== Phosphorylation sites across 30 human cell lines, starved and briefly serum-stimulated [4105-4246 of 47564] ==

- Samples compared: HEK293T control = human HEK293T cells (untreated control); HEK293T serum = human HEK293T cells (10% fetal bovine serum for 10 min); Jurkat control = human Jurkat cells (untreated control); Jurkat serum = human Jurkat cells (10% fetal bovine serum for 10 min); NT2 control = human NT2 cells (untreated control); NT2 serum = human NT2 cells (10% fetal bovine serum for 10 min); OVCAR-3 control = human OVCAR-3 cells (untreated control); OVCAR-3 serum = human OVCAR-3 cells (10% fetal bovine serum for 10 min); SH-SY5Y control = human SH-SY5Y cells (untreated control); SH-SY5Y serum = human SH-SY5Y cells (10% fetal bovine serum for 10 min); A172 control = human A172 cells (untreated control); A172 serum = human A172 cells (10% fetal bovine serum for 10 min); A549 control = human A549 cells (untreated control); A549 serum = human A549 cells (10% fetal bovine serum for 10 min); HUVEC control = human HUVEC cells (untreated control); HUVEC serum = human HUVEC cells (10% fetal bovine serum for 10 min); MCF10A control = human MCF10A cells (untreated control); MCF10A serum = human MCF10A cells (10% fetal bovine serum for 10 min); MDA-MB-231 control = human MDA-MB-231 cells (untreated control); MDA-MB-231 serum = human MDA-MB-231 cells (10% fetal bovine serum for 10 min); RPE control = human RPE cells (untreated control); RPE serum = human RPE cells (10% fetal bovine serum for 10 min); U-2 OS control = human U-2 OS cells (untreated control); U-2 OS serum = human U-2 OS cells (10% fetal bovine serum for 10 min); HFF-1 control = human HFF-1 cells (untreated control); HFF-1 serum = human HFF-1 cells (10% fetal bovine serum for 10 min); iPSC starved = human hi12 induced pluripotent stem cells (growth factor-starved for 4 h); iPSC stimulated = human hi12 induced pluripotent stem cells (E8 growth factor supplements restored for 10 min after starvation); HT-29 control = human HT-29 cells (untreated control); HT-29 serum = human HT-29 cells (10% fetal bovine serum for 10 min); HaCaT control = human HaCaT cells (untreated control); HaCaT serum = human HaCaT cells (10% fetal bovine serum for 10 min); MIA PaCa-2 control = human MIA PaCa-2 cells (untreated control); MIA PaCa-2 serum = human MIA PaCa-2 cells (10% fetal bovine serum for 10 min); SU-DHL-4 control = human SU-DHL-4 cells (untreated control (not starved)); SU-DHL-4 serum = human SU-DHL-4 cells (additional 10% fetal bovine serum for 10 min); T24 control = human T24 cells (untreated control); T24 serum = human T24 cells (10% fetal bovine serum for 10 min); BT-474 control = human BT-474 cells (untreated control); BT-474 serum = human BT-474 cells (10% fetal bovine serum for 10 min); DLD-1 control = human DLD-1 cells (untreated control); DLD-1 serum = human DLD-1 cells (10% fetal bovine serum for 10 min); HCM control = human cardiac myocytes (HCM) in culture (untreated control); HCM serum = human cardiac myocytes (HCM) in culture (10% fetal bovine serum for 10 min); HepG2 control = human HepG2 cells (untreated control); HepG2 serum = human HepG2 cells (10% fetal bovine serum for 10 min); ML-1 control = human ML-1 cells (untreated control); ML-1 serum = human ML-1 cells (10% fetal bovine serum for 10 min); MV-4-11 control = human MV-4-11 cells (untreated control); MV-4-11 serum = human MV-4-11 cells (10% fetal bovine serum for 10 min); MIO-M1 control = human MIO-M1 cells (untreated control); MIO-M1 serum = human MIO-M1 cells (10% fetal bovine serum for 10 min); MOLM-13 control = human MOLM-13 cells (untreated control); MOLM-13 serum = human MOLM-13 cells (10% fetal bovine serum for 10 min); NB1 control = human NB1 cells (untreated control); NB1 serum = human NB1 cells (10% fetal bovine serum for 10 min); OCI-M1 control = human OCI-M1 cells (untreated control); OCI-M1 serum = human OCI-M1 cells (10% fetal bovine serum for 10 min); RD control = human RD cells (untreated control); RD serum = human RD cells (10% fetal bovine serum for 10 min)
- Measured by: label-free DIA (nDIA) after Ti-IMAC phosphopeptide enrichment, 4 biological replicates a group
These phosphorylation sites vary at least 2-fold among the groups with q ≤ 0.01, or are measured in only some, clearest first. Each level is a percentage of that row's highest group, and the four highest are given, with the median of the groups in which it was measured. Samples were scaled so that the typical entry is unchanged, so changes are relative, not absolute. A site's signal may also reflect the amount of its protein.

Gene name	Residue	Protein id	Name	Levels
MAPT	T548	P10636	Microtubule-associated protein tau	NB1 control (100), NB1 serum (94), A172 control (29), BT-474 serum (27), median of 58 (3)
AFTPH	T617	Q6ULP2	Aftiphilin	HaCaT serum (100), HT-29 serum (84), HT-29 control (73), HaCaT control (69), median of 40 (3)
H2BC17	S92	P23527	Histone H2B type 1-O	SU-DHL-4 control (100), SU-DHL-4 serum (88), MV-4-11 serum (59), HepG2 serum (57), median of 56 (17)
KLF4	T316	O43474	Krueppel-like factor 4	HFF-1 control (100), HFF-1 serum (94), HCM control (42), RD control (39), median of 40 (16)
PPP6R2	S771	O75170	Serine/threonine-protein phosphatase 6 regulatory subunit 2	RD control (100), MV-4-11 control (96), MV-4-11 serum (79), Jurkat control (71), median of 52 (16)
GAS2L1	S429	Q99501	GAS2-like protein 1	A172 control (100), HUVEC serum (79), MCF10A control (79), A172 serum (79), median of 40 (24)
ARHGAP33	S1125	O14559	Rho GTPase-activating protein 33	iPSC stimulated (100), iPSC starved (89), MIO-M1 control (47), SH-SY5Y serum (27), median of 30 (5)
ARHGEF6	S640	Q15052	Rho guanine nucleotide exchange factor 6	SU-DHL-4 control (100), MV-4-11 control (97), MV-4-11 serum (90), MOLM-13 serum (81), median of 32 (6)
ARID1A	S1944	O14497	AT-rich interactive domain-containing protein 1A	NT2 control (100), NT2 serum (98), MV-4-11 control (79), MV-4-11 serum (74), median of 48 (21)
CCT8	S23	P50990	T-complex protein 1 subunit theta	SU-DHL-4 control (100), SU-DHL-4 serum (99), NT2 serum (40), OCI-M1 control (28), median of 58 (7)
PPP1R18	S368	Q6NYC8	Phostensin	HFF-1 serum (100), A172 serum (91), RPE serum (88), HUVEC serum (75), median of 60 (22)
SH3D19	S181	Q5HYK7	SH3 domain-containing protein 19	HCM control (100), HCM serum (74), HFF-1 serum (33), HFF-1 control (26), median of 16 (1)
TNRC6B	S803	Q9UPQ9	Trinucleotide repeat-containing gene 6B protein	T24 serum (100), NB1 control (59), HT-29 serum (49), NB1 serum (49), median of 58 (12)
NHSL2	S1214	Q5HYW2	NHS-like protein 2	HCM serum (100), HCM control (90), ML-1 serum (76), ML-1 control (68), median of 30 (3)
SPTBN1	S2138	Q01082	Spectrin beta chain, non-erythrocytic 1	A549 control (100), A549 serum (94), HCM serum (92), HCM control (77), median of 58 (34)
UGDH	T185	O60701	UDP-glucose 6-dehydrogenase	HepG2 control (100), HepG2 serum (96), A549 serum (55), A549 control (53), median of 44 (2)
KLF10	S249	Q13118	Krueppel-like factor 10	HaCaT control (100), HaCaT serum (96), U-2 OS serum (32), U-2 OS control (30), median of 54 (5)
AJUBA	S119	Q96IF1	LIM domain-containing protein ajuba	MDA-MB-231 serum (100), HepG2 serum (66), MDA-MB-231 control (61), T24 serum (46), median of 56 (9)
BUD13	S201	Q9BRD0	BUD13 homolog	Jurkat control (100), SU-DHL-4 serum (92), MIA PaCa-2 control (81), SU-DHL-4 control (77), median of 48 (2)
BUD13	S197	Q9BRD0	BUD13 homolog	Jurkat control (100), SU-DHL-4 serum (92), MIA PaCa-2 control (81), SU-DHL-4 control (77), median of 48 (2)
CWC25	S170	Q9NXE8	Pre-mRNA-splicing factor CWC25 homolog	BT-474 control (100), BT-474 serum (65), MOLM-13 serum (24), MOLM-13 control (23), median of 60 (2)
SCRIB	S493	Q14160	Protein scribble homolog	HCM serum (100), ML-1 serum (81), A549 serum (72), OVCAR-3 control (68), median of 40 (18)
DLG3	S493	Q92796	Disks large homolog 3	NB1 control (100), NB1 serum (91), BT-474 control (84), BT-474 serum (81), median of 30 (11)
REV3L	S1119	O60673	DNA polymerase zeta catalytic subunit	HFF-1 serum (100), HFF-1 control (75), OVCAR-3 serum (28), OVCAR-3 control (25), median of 44 (2)
NSUN2	S473	Q08J23	RNA cytosine C(5)-methyltransferase NSUN2	NT2 control (100), U-2 OS serum (53), iPSC stimulated (41), Jurkat serum (31), median of 58 (8)
RAB31	S36	Q13636	Ras-related protein Rab-31	HCM control (100), HCM serum (94), MIO-M1 control (37), HUVEC serum (34), median of 48 (7)
CAMK2B	T307	Q13554	Calcium/calmodulin-dependent protein kinase type II subunit beta	HCM control (100), HCM serum (88), HFF-1 control (29), HFF-1 serum (26), median of 28 (3)
MAP2K1	T286	Q02750	Dual specificity mitogen-activated protein kinase kinase 1	RD serum (100), RD control (89), Jurkat serum (29), U-2 OS control (28), median of 60 (6)
SOX5	S138	P35711	Transcription factor SOX-5	HepG2 serum (100), HepG2 control (100), MIO-M1 serum (54), OVCAR-3 serum (16), median of 20 (<1)
NAV2	S1856	Q8IVL1	Neuron navigator 2	A549 serum (100), HepG2 serum (97), HepG2 control (95), RD serum (95), median of 26 (46)
TNKS1BP1	S221	Q9C0C2	182 kDa tankyrase-1-binding protein	HFF-1 serum (100), HCM serum (99), HCM control (89), HaCaT serum (72), median of 60 (8)
SVIL	S50	O95425	Supervillin	HaCaT control (100), HCM control (92), HCM serum (90), RPE control (60), median of 50 (8)
INCENP	T239	Q9NQS7	Inner centromere protein	iPSC starved (100), iPSC stimulated (95), HaCaT control (75), NT2 control (70), median of 58 (27)
C1orf198	S37	Q9H425	Uncharacterized protein C1orf198	HFF-1 control (100), MIO-M1 control (57), HCM control (36), MIO-M1 serum (27), median of 42 (6)
DBN1	T331	Q16643	Drebrin	SH-SY5Y serum (100), SH-SY5Y control (99), OVCAR-3 control (80), HFF-1 control (69), median of 44 (19)
NEDD9	Y317	Q14511	Enhancer of filamentation 1	HepG2 serum (100), HepG2 control (93), A549 serum (29), A549 control (28), median of 36 (3)
WASHC2A	S909	Q641Q2	WASH complex subunit 2A	HT-29 control (100), HT-29 serum (60), HEK293T control (33), OVCAR-3 serum (20), median of 22 (11)
SQSTM1	S249	Q13501	Sequestosome-1	A172 control (100), A172 serum (71), OCI-M1 serum (45), DLD-1 serum (43), median of 50 (2)
TELO2	S694	Q9Y4R8	Telomere length regulation protein TEL2 homolog	SU-DHL-4 control (100), OCI-M1 serum (96), OCI-M1 control (95), MOLM-13 serum (69), median of 46 (9)
IFIH1	S301	Q9BYX4	Interferon-induced helicase C domain-containing protein 1	HT-29 control (100), HT-29 serum (91), RD serum (77), RD control (73), median of 48 (21)
PI4KA	S230	P42356	Phosphatidylinositol 4-kinase alpha	HFF-1 control (100), HFF-1 serum (58), A172 control (55), HCM control (49), median of 58 (14)
TRIM33	S622	Q9UPN9	E3 ubiquitin-protein ligase TRIM33	MV-4-11 control (100), MV-4-11 serum (87), HT-29 control (73), SU-DHL-4 control (61), median of 46 (19)
CHD3	S1605	Q12873	Chromodomain-helicase-DNA-binding protein 3	A172 serum (100), OVCAR-3 serum (89), A172 control (65), RD serum (64), median of 54 (14)
PRKCI	S247	P41743	Protein kinase C iota type	HepG2 control (100), ML-1 control (85), HepG2 serum (82), NT2 serum (76), median of 52 (19)
TAX1BP1	S666	Q86VP1	Tax1-binding protein 1	DLD-1 serum (100), DLD-1 control (92), Jurkat control (25), SU-DHL-4 serum (16), median of 60 (5)
HNRNPH1	S23	P31943	Heterogeneous nuclear ribonucleoprotein H	SU-DHL-4 control (100), SU-DHL-4 serum (86), Jurkat serum (50), Jurkat control (48), median of 28 (9)
TSC2	S1364	P49815	Tuberin	HFF-1 serum (100), HCM serum (62), SH-SY5Y serum (35), HCM control (35), median of 42 (18)
RHBDF2	S227	Q6PJF5	Inactive rhomboid protein 2	A549 control (100), A549 serum (85), T24 control (83), MIA PaCa-2 control (69), median of 38 (25)
EHHADH	T548	Q08426	Peroxisomal bifunctional enzyme	HepG2 serum (100), HepG2 control (93), HT-29 control (8), HT-29 serum (2), median of 24 (<1)
NAV1	S296	Q8NEY1	Neuron navigator 1	RD serum (100), RD control (89), NB1 control (72), NB1 serum (53), median of 44 (15)
ZC3H3	S416	Q8IXZ2	Zinc finger CCCH domain-containing protein 3	HepG2 control (100), HT-29 control (96), HT-29 serum (95), U-2 OS serum (93), median of 58 (42)
CCDC12	S149	Q8WUD4	Coiled-coil domain-containing protein 12	SH-SY5Y serum (100), NT2 serum (55), U-2 OS serum (39), A549 serum (36), median of 50 (11)
GAB2	S141	Q9UQC2	GRB2-associated-binding protein 2	OCI-M1 serum (100), OCI-M1 control (85), NB1 serum (60), NB1 control (56), median of 54 (10)
SMARCA5	T113	O60264	SWI/SNF-related matrix-associated actin-dependent regulator of chromatin subfamily A member 5	Jurkat control (100), Jurkat serum (73), iPSC starved (71), SU-DHL-4 control (57), median of 46 (23)
CRK	S74	P46108	Adapter molecule crk	HFF-1 serum (100), HCM serum (17), HaCaT serum (17), MIO-M1 serum (14), median of 58 (4)
HSPA14	S186	Q0VDF9	Heat shock 70 kDa protein 14	OCI-M1 control (100), MDA-MB-231 serum (93), A549 control (90), Jurkat control (88), median of 36 (40)
AHNAK	S5099	Q09666	Neuroblast differentiation-associated protein AHNAK	HFF-1 serum (100), A172 serum (85), RPE serum (64), T24 serum (56), median of 58 (11)
DSN1	S41	Q9H410	Kinetochore-associated protein DSN1 homolog	SU-DHL-4 control (100), SU-DHL-4 serum (97), NT2 control (28), NT2 serum (22), median of 22 (10)
NCOR2	S2114	Q9Y618	Nuclear receptor corepressor 2	RPE control (100), RPE serum (98), HFF-1 control (74), HFF-1 serum (72), median of 56 (31)
APC	S2835	P25054	Adenomatous polyposis coli protein	A549 control (100), A549 serum (95), OVCAR-3 control (86), U-2 OS control (82), median of 48 (46)
BICRA	S755	Q9NZM4	BRD4-interacting chromatin-remodeling complex-associated protein	HFF-1 control (100), HUVEC control (73), HT-29 control (72), HT-29 serum (64), median of 52 (27)
LGALSL	S25	Q3ZCW2	Galectin-related protein	MCF10A serum (100), U-2 OS serum (67), HaCaT serum (65), MCF10A control (56), median of 52 (28)
SMTN	T315	P53814	Smoothelin	T24 control (100), MDA-MB-231 serum (67), T24 serum (64), MDA-MB-231 control (56), median of 42 (13)
MICAL2	S1199	O94851	[F-actin]-monooxygenase MICAL2	OVCAR-3 control (100), BT-474 control (83), OVCAR-3 serum (75), BT-474 serum (75), median of 24 (19)
C19orf47	T155	Q8N9M1	Uncharacterized protein C19orf47	OVCAR-3 control (100), OVCAR-3 serum (75), SH-SY5Y control (41), SH-SY5Y serum (39), median of 50 (7)
C11orf96	S112	Q7Z7L8	Uncharacterized protein C11orf96	HCM serum (100), NB1 serum (72), HCM control (54), SH-SY5Y serum (44), median of 24 (4)
AHNAK	S5214	Q09666	Neuroblast differentiation-associated protein AHNAK	HFF-1 serum (100), HFF-1 control (41), A172 serum (33), DLD-1 serum (24), median of 44 (9)
TMX2	S243	Q9Y320	Thioredoxin-related transmembrane protein 2	MCF10A control (100), MCF10A serum (82), HepG2 control (53), A549 control (49), median of 44 (14)
FAM171B	S779	Q6P995	Protein FAM171B	HFF-1 control (100), HFF-1 serum (98), RD serum (89), RD control (85), median of 46 (14)
KMT2A	S3518	Q03164	Histone-lysine N-methyltransferase 2A	SH-SY5Y serum (100), SH-SY5Y control (98), HT-29 serum (97), HT-29 control (91), median of 50 (55)
ARFGEF3	S2061	Q5TH69	Brefeldin A-inhibited guanine nucleotide-exchange protein 3	RD control (100), BT-474 control (86), RD serum (77), HT-29 control (74), median of 40 (6)
PNN	S48	Q9H307	Pinin	OCI-M1 control (100), MV-4-11 control (85), OCI-M1 serum (75), MV-4-11 serum (55), median of 48 (10)
EPS8	S55	Q12929	Epidermal growth factor receptor kinase substrate 8	HCM control (100), MIO-M1 serum (67), HCM serum (50), MIO-M1 control (28), median of 38 (3)
TCF20	S1522	Q9UGU0	Transcription factor 20	MIA PaCa-2 serum (100), HaCaT serum (93), HaCaT control (92), T24 control (92), median of 56 (7)
ATG2B	S1583	Q96BY7	Autophagy-related protein 2 homolog B	SH-SY5Y serum (100), SH-SY5Y control (96), NB1 serum (79), NB1 control (73), median of 58 (18)
FILIP1L	S974	Q4L180	Filamin A-interacting protein 1-like	HUVEC serum (100), A172 serum (74), A172 control (62), HUVEC control (52), median of 30 (5)
TRMT44	S78	Q8IYL2	Probable tRNA (uracil-O(2)-)-methyltransferase	Jurkat serum (100), Jurkat control (96), HEK293T control (85), NT2 control (78), median of 54 (11)
NHSL2	T285	Q5HYW2	NHS-like protein 2	HCM control (100), HCM serum (98), ML-1 control (91), ML-1 serum (88), median of 30 (13)
CREBZF	S22	Q9NS37	CREB/ATF bZIP transcription factor	A549 control (100), A549 serum (100), OCI-M1 serum (85), OCI-M1 control (83), median of 58 (16)
MAPK8	Y185	P45983	Mitogen-activated protein kinase 8	MDA-MB-231 serum (100), HFF-1 serum (75), HUVEC serum (73), HUVEC control (68), median of 52 (28)
STXBP4	S10	Q6ZWJ1	Syntaxin-binding protein 4	ML-1 serum (100), ML-1 control (88), HepG2 serum (81), NT2 control (78), median of 46 (23)
SAMD4B	S252	Q5PRF9	Protein Smaug homolog 2	OVCAR-3 control (100), OVCAR-3 serum (67), A172 control (46), A549 control (45), median of 52 (6)
FLVCR1	T90	Q9Y5Y0	Choline/ethanolamine transporter FLVCR1	NB1 control (100), NB1 serum (90), iPSC starved (52), HepG2 serum (49), median of 44 (6)
TMEM94	S221 and/or S225	Q12767	Transmembrane protein 94	U-2 OS serum (100), OVCAR-3 serum (64), U-2 OS control (60), RPE serum (55), median of 54 (13)
C1orf198	S289	Q9H425	Uncharacterized protein C1orf198	HFF-1 serum (100), HCM serum (72), HFF-1 control (68), MIO-M1 serum (63), median of 56 (7)
MAP2	T1656	P11137	Microtubule-associated protein 2	RD control (100), RD serum (91), SH-SY5Y serum (53), SH-SY5Y control (50), median of 38 (3)
SMC5	S12	Q8IY18	Structural maintenance of chromosomes protein 5	HaCaT control (100), SU-DHL-4 control (99), SU-DHL-4 serum (88), HaCaT serum (81), median of 58 (5)
AMOTL2	S661	Q9Y2J4	Angiomotin-like protein 2	OVCAR-3 control (100), OVCAR-3 serum (85), MIA PaCa-2 serum (13), DLD-1 control (12), median of 32 (2)
ZNF652	S197	Q9Y2D9	Zinc finger protein 652	BT-474 serum (100), ML-1 serum (25), BT-474 control (12), DLD-1 serum (12), median of 52 (1)
PRAG1	Y489	Q86YV5	Inactive tyrosine-protein kinase PRAG1	SU-DHL-4 control (100), SU-DHL-4 serum (97), A549 control (14), DLD-1 control (13), median of 46 (2)
RAB11B	S190	Q15907	Ras-related protein Rab-11B	NB1 control (100), NB1 serum (73), MDA-MB-231 control (16), MDA-MB-231 serum (15), median of 20 (8)
CTNND1	T916	O60716	Catenin delta-1	BT-474 control (100), BT-474 serum (89), HaCaT control (31), HT-29 control (25), median of 52 (4)
MAST3	S32	O60307	Microtubule-associated serine/threonine-protein kinase 3	SU-DHL-4 control (100), SU-DHL-4 serum (56), HCM control (44), HFF-1 control (30), median of 32 (5)
ALKBH5	S384	Q6P6C2	RNA demethylase ALKBH5	SU-DHL-4 serum (100), SU-DHL-4 control (76), HaCaT control (63), Jurkat control (58), median of 60 (5)
RPS14	S139	P62263	Small ribosomal subunit protein uS11	SU-DHL-4 control (100), MOLM-13 serum (95), MOLM-13 control (77), OCI-M1 control (63), median of 58 (11)
BICC1	S612	Q9H694	Protein bicaudal C homolog 1	A549 serum (100), A549 control (99), HCM serum (70), HCM control (50), median of 24 (23)
KDF1	S160	Q8NAX2	Keratinocyte differentiation factor 1	iPSC starved (100), iPSC stimulated (84), MCF10A control (65), BT-474 serum (54), median of 18 (32)
AKAP13	S1857	Q12802	A-kinase anchor protein 13	HFF-1 control (100), A549 control (95), A549 serum (93), ML-1 serum (84), median of 50 (19)
ZFP36L2	S259	P47974	mRNA decay activator protein ZFP36L2	HCM control (100), MCF10A serum (72), MCF10A control (70), HepG2 serum (47), median of 42 (9)
LSR	S365	Q86X29	Lipolysis-stimulated lipoprotein receptor	OVCAR-3 control (100), DLD-1 serum (93), OVCAR-3 serum (92), DLD-1 control (84), median of 24 (30)
TAOK2	S656	Q9UL54	Serine/threonine-protein kinase TAO2	HCM control (100), HEK293T control (80), HepG2 control (70), HepG2 serum (60), median of 46 (10)
ANXA2	S12	P07355	Annexin A2	HFF-1 serum (100), HCM serum (86), MIO-M1 serum (70), RPE serum (70), median of 56 (3)
ADAM9	T761	Q13443	Disintegrin and metalloproteinase domain-containing protein 9	HCM control (100), HUVEC control (85), A172 control (84), HUVEC serum (80), median of 60 (16)
OSBPL3	S30	Q9H4L5	Oxysterol-binding protein-related protein 3	MIO-M1 serum (100), HFF-1 serum (83), U-2 OS serum (69), MDA-MB-231 serum (56), median of 38 (13)
SKA3	T190	Q8IX90	Spindle and kinetochore-associated protein 3	iPSC stimulated (100), iPSC starved (81), SU-DHL-4 control (46), Jurkat control (40), median of 40 (17)
RRAD	S301	P55042	GTP-binding protein RAD	MIO-M1 serum (100), MIO-M1 control (100), RPE control (96), HCM control (67), median of 42 (4)
PAM	S929	P19021	Peptidyl-glycine alpha-amidating monooxygenase	ML-1 control (100), ML-1 serum (86), U-2 OS serum (81), HCM control (63), median of 38 (12)
CEBPD	S256	P49716	CCAAT/enhancer-binding protein delta	MV-4-11 serum (100), MV-4-11 control (98), MOLM-13 control (79), MOLM-13 serum (60), median of 28 (3)
DOCK7	S414	Q96N67	Dedicator of cytokinesis protein 7	HCM control (100), HCM serum (78), HFF-1 serum (70), HFF-1 control (58), median of 54 (12)
AFDN	S1721	P55196	Afadin	MCF10A serum (100), HT-29 serum (69), iPSC stimulated (65), OVCAR-3 serum (63), median of 58 (23)
PYCR1	S278	P32322	Pyrroline-5-carboxylate reductase 1, mitochondrial	HepG2 control (100), HepG2 serum (99), U-2 OS control (15), OCI-M1 control (13), median of 44 (2)
ARHGAP32	T1236	A7KAX9	Rho GTPase-activating protein 32	HaCaT control (100), DLD-1 serum (95), HaCaT serum (88), DLD-1 control (86), median of 48 (5)
SSB	S92	P05455	Lupus La protein	SU-DHL-4 control (100), SU-DHL-4 serum (90), MOLM-13 serum (58), MOLM-13 control (56), median of 60 (18)
AKAP12	S248	Q02952	A-kinase anchor protein 12	HCM control (100), HUVEC serum (92), HCM serum (80), NB1 control (73), median of 38 (15)
NFIC	S333	P08651	Nuclear factor 1 C-type	HFF-1 control (100), A549 control (70), MCF10A control (66), A549 serum (65), median of 56 (18)
NOS1AP	S371	O75052	Carboxyl-terminal PDZ ligand of neuronal nitric oxide synthase protein	HepG2 control (100), HepG2 serum (76), DLD-1 control (69), BT-474 control (55), median of 42 (7)
DENND5A	S851	Q6IQ26	DENN domain-containing protein 5A	MIO-M1 serum (100), HFF-1 control (56), HCM control (55), RPE serum (50), median of 48 (9)
PPFIA1	T1159	Q13136	Liprin-alpha-1	BT-474 serum (100), MIO-M1 serum (99), BT-474 control (86), MIO-M1 control (85), median of 60 (27)
CCDC85A	S347	Q96PX6	Coiled-coil domain-containing protein 85A	MIO-M1 control (100), MIO-M1 serum (55), HUVEC serum (42), HUVEC control (40), median of 18 (10)
ADAM9	S758	Q13443	Disintegrin and metalloproteinase domain-containing protein 9	HCM control (100), A172 control (84), HUVEC control (81), HCM serum (79), median of 60 (16)
APBB2	S160	Q92870	Amyloid beta precursor protein binding family B member 2	HUVEC serum (100), A172 serum (90), RPE serum (81), HUVEC control (81), median of 50 (20)
MAST1	S69	Q9Y2H9	Microtubule-associated serine/threonine-protein kinase 1	NB1 serum (100), NB1 control (38), SH-SY5Y serum (9), U-2 OS serum (2), median of 12 (<1)
H2BC17	S57	P23527	Histone H2B type 1-O	SU-DHL-4 control (100), SU-DHL-4 serum (64), MV-4-11 serum (34), MV-4-11 control (33), median of 48 (7)
IRS2	S1109	Q9Y4H2	Insulin receptor substrate 2	ML-1 serum (100), HFF-1 serum (88), ML-1 control (73), OVCAR-3 control (66), median of 52 (11)
FNIP1	S272	Q8TF40	Folliculin-interacting protein 1	MV-4-11 serum (100), OCI-M1 serum (89), OCI-M1 control (86), MV-4-11 control (77), median of 36 (5)
ABLIM1	S367	O14639	Actin-binding LIM protein 1	U-2 OS control (100), U-2 OS serum (86), HUVEC control (82), HUVEC serum (62), median of 50 (17)
CEP170	S122	Q5SW79	Centrosomal protein of 170 kDa	HCM control (100), HCM serum (81), HFF-1 serum (36), HFF-1 control (18), median of 58 (3)
TNS3	S850	Q68CZ2	Tensin-3	A549 control (100), ML-1 control (95), HepG2 serum (93), MIO-M1 control (89), median of 44 (22)
MDC1	S780	Q14676	Mediator of DNA damage checkpoint protein 1	OCI-M1 serum (100), OCI-M1 control (95), MOLM-13 serum (90), MOLM-13 control (89), median of 54 (5)
TAOK1	S965	Q7L7X3	Serine/threonine-protein kinase TAO1	SH-SY5Y control (100), A549 control (84), OVCAR-3 control (79), SH-SY5Y serum (77), median of 56 (28)
RPS16	S9	P62249	Small ribosomal subunit protein uS9	MOLM-13 serum (100), MOLM-13 control (96), Jurkat control (46), MV-4-11 control (38), median of 48 (4)
AHNAK	S1580	Q09666	Neuroblast differentiation-associated protein AHNAK	HFF-1 control (100), HCM control (64), HFF-1 serum (59), HaCaT control (55), median of 48 (9)
CASP4	S83	P49662	Caspase-4	HaCaT control (100), MDA-MB-231 control (93), T24 control (87), MCF10A control (71), median of 50 (16)
MKI67	S2135	P46013	Proliferation marker protein Ki-67	OVCAR-3 control (100), U-2 OS control (97), MIA PaCa-2 control (96), U-2 OS serum (83), median of 56 (21)
PRKCE	T309	Q02156	Protein kinase C epsilon type	NB1 control (100), NB1 serum (68), SU-DHL-4 control (30), HEK293T control (26), median of 30 (7)
BAIAP2	S263	Q9UQB8	BAR/IMD domain-containing adapter protein 2	MIA PaCa-2 serum (100), OVCAR-3 control (92), A172 serum (88), ML-1 serum (82), median of 36 (21)
MCPH1	S254	Q8NEM0	Microcephalin	RD control (100), RD serum (72), MOLM-13 control (67), MOLM-13 serum (53), median of 28 (14)
EVL	S304	Q9UI08	Ena/VASP-like protein	Jurkat serum (100), Jurkat control (98), SU-DHL-4 serum (69), SU-DHL-4 control (66), median of 34 (3)
SPECC1L	S887	Q69YQ0	Cytospin-A	RPE serum (100), ML-1 serum (65), MDA-MB-231 serum (60), MIO-M1 serum (56), median of 58 (8)
COBLL1	S788	Q53SF7	Cordon-bleu protein-like 1	HepG2 control (100), HepG2 serum (96), A172 serum (55), MCF10A serum (47), median of 46 (10)
VCL	T614	P18206	Vinculin	iPSC stimulated (100), MIO-M1 serum (91), iPSC starved (72), MIO-M1 control (60), median of 38 (9)
WDFY3	T818	Q8IZQ1	WD repeat and FYVE domain-containing protein 3	HUVEC control (100), HUVEC serum (93), HCM serum (46), HCM control (43), median of 40 (5)